# Proteome of Kras-driven mouse cancer cells under starvation, iron loading and lysosomal inhibition

Kras-driven mouse cancer cells carrying an empty pMXS vector were left untreated, starved for 24 hours, or given ferric ammonium citrate with or without bafilomycin. Ferric ammonium citrate is a soluble iron source. Ferrostatin-1 was included with the iron to block ferroptosis, the iron-dependent death caused by lipid peroxidation. Bafilomycin A1 inhibits the vacuolar ATPase and stops lysosomal acidification, which halts degradation by autophagy, including ferritin turnover.

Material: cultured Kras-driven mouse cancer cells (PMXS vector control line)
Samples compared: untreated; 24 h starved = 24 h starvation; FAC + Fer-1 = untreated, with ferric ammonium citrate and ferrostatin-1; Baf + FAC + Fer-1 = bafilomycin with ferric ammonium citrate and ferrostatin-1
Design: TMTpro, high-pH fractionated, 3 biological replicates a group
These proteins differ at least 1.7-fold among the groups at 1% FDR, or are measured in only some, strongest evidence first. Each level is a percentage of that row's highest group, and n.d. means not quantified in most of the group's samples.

gene	accession	name	untreated	24 h starved	FAC + Fer-1	Baf + FAC + Fer-1
Mt1	P02802	Metallothionein-1	55	8	71	100
Mt2	P02798	Metallothionein-2	61	9	81	100
Ftl1	Q9CPX4	Ferritin	42	30	100	82
Aldoc	P05063	Fructose-bisphosphate aldolase C	42	100	36	38
Ireb2	Q811J3	Iron-responsive element-binding protein 2	47	100	37	46
Spp1	F8WIP8	Osteopontin	45	100	37	71
Fth1	P09528	Ferritin heavy chain	48	33	100	76
Tk1	P04184	Thymidine kinase, cytosolic	94	40	100	65
Bnip3	O55003	BCL2/adenovirus E1B 19 kDa protein-interacting protein 3	41	100	29	39
Plin4	A0A571BEC9	Perilipin-4	53	100	42	76
Sc5d	O88822	Lathosterol oxidase	65	42	88	100
Tm4sf20	Q9CQY8	Transmembrane 4 L6 family member 20	33	100	47	66
Ndrg1	Q62433	Protein NDRG1	51	100	46	68
Tgoln1	Q62313	Trans-Golgi network integral membrane protein 1	47	71	50	100
Mucl3	Q3TNW5	Mucin-like protein 3	50	63	47	100
Cldn2	O88552	Claudin-2	45	60	52	100
Fads2	Q9Z0R9	Acyl-CoA 6-desaturase	67	41	100	76
Cyp2s1	Q9DBX6	Cytochrome P450 2S1	64	100	48	59
Il5ra	P21183	Interleukin-5 receptor subunit alpha	100	50	96	100
Slc7a11	Q9WTR6	Cystine/glutamate transporter	49	74	64	100
Map2k6	A2AGS2	Dual-specificity mitogen-activated protein kinase kinase 6	68	100	43	51
Pclaf	Q9CQX4	PCNA-associated factor	84	44	100	62
Serinc1	Q9QZI8	Serine incorporator 1	48	40	54	100
Aldob	Q91Y97	Fructose-bisphosphate aldolase B	58	100	45	74
F2r	P30558	Proteinase-activated receptor 1	58	46	78	100
Polr3g	Q6NXY9	DNA-directed RNA polymerase III subunit RPC7	86	45	100	79
Col18a1	E9QPX1	Collagen alpha-1(XVIII) chain	51	100	54	48
Ccn1	P18406	CCN family member 1	44	51	61	100
Ahnak2	F7DBB3	AHNAK nucleoprotein 2	76	100	54	87
Ero1a	Q8R180	ERO1-like protein alpha	67	100	51	58
Dennd6a	Q8BH65	Protein DENND6A	54	83	51	100
Fabp1	P12710	Fatty acid-binding protein, liver	52	100	61	60
Slc16a6	B1AT66	Monocarboxylate transporter 7	56	47	64	100
Ppat	Q8CIH9	Amidophosphoribosyltransferase	86	55	100	88
Rangrf	Q9JIB0	Ran guanine nucleotide release factor	95	53	100	80
Txnip	Q8BG60	Thioredoxin-interacting protein	58	100	53	60
Jag1	Q9QXX0	Protein jagged-1	62	46	74	100
Wfdc2	Q9DAU7	WAP four-disulfide core domain protein 2	60	52	72	100
Donson	F6RJK8	Protein downstream neighbor of Son	86	53	100	74
Gstt1	Q64471	Glutathione S-transferase theta-1	67	100	52	66
Gmnn	H3BJJ1	Geminin	96	54	100	84
Pdk1	Q8BFP9	[Pyruvate dehydrogenase (acetyl-transferring)] kinase isozyme 1, mitochondrial	71	100	49	65
Dmbt1	Q60997	Scavenger receptor cysteine-rich domain-containing protein DMBT1	51	100	75	80
Tmem252	Q8C353	Transmembrane protein 252	57	53	66	100
Slc38a2	Q8CFE6	Sodium-coupled neutral amino acid symporter 2	59	55	66	100
Anln	Q8K298	Anillin	89	56	100	81
Avil	O88398	Advillin	66	100	55	65
Cxadr	P97792	Coxsackievirus and adenovirus receptor homolog	55	70	66	100
Cyp3a13	Q64464	Cytochrome P450 3A13	62	100	56	92
Rrm1	P07742	Ribonucleoside-diphosphate reductase large subunit	82	55	100	72
Ankh	Q9JHZ2	Mineralization regulator ANKH	51	66	62	100
Col4a1	P02463	Collagen alpha-1(IV) chain	53	100	56	60
Slc7a6	Q8BGK6	Y+L amino acid transporter 2	77	55	93	100
Aldh1a3	Q9JHW9	Retinaldehyde dehydrogenase 3	56	100	58	52
Dgkk	F6UUZ3	Diacylglycerol kinase	53	100	38	86
Slco2a1	Q9EPT5	Solute carrier organic anion transporter family member 2A1	60	65	57	100
Cnnm3	Q32NY4	Metal transporter CNNM3	81	54	77	100
Il6st	Q00560	Interleukin-6 receptor subunit beta	55	69	71	100
Ubr7	Q8BU04	Putative E3 ubiquitin-protein ligase UBR7	100	57	98	94
Rbis	Q0VG62	Ribosomal biogenesis factor	56	49	100	69
Gkn1	Q53YU8	Foveolin	66	100	57	84
Tmem171	Q4KL18	Transmembrane protein 171	62	53	73	100
Gsn	P13020	Gelsolin	66	100	50	57
Oas2	E9Q9A9	2'-5'-oligoadenylate synthase 2	37	100	52	61
Steap1	Q9CWR7	STEAP1 protein	60	46	79	100
Aldh1l1	Q8R0Y6	Cytosolic 10-formyltetrahydrofolate dehydrogenase	57	100	56	60
Dap	Q91XC8	Death-associated protein 1	67	100	57	66
Itm2b	O89051	Integral membrane protein 2B	57	63	71	100
Cftr	E9PVD7	Cystic fibrosis transmembrane conductance regulator	46	100	46	71
Sncg	Q9Z0F7	Gamma-synuclein	71	100	56	82
Calm2	P0DP27	Calmodulin-2	78	100	48	61
Vps41	Q5KU39	Vacuolar protein sorting-associated protein 41 homolog	65	100	54	92
Kpna2	P52293	Importin subunit alpha-1	82	53	100	74
Rnps1	Q99M28	RNA-binding protein with serine-rich domain 1	100	55	80	50
Serinc3	Q9QZI9	Serine incorporator 3	52	57	52	100
Nrm	Q8VC65	Nurim	81	47	100	69
Igfbp4	P47879	Insulin-like growth factor-binding protein 4	75	56	77	100
Gkn2	Q9CQS6	Gastrokine-2	59	100	47	74
Slc44a3	Q921V7	Choline transporter-like protein 3	66	100	54	71
Slc30a1	Q60738	Proton-coupled zinc antiporter SLC30A1	86	57	86	100
Cps1	Q8C196	Carbamoyl-phosphate synthase [ammonia], mitochondrial	56	100	57	86
Znf593	Q9DB42	Zinc finger protein 593	100	54	95	84
Pfkl	P12382	ATP-dependent 6-phosphofructokinase, liver type	70	100	65	55
Plod2	Q9R0B9	Procollagen-lysine,2-oxoglutarate 5-dioxygenase 2	67	100	59	56
Rnf149	Q3U2C5	E3 ubiquitin-protein ligase RNF149	67	56	72	100
Orc6	Q66JV6	Origin recognition complex subunit 6	100	57	87	76
Faim	A0A087WRH2	Fas apoptotic inhibitory molecule 1	73	87	55	100
Pold3	Q9EQ28	DNA polymerase delta subunit 3	100	58	97	99
Usb1	Q91W78	U6 snRNA phosphodiesterase 1	76	88	52	100
Rnf128	Q9D304	E3 ubiquitin-protein ligase RNF128	53	60	69	100
Neil3	Q8K203	Endonuclease 8-like 3	88	54	100	73

Both ferritin chains are highest with added iron, and metallothioneins 1 and 2 rise with iron, most of all when bafilomycin is also present. Starvation raises the hypoxia- and stress-responsive proteins Bnip3 and Ndrg1 along with Ireb2. It lowers replication-linked proteins such as thymidine kinase, Pclaf and geminin, consistent with slower proliferation.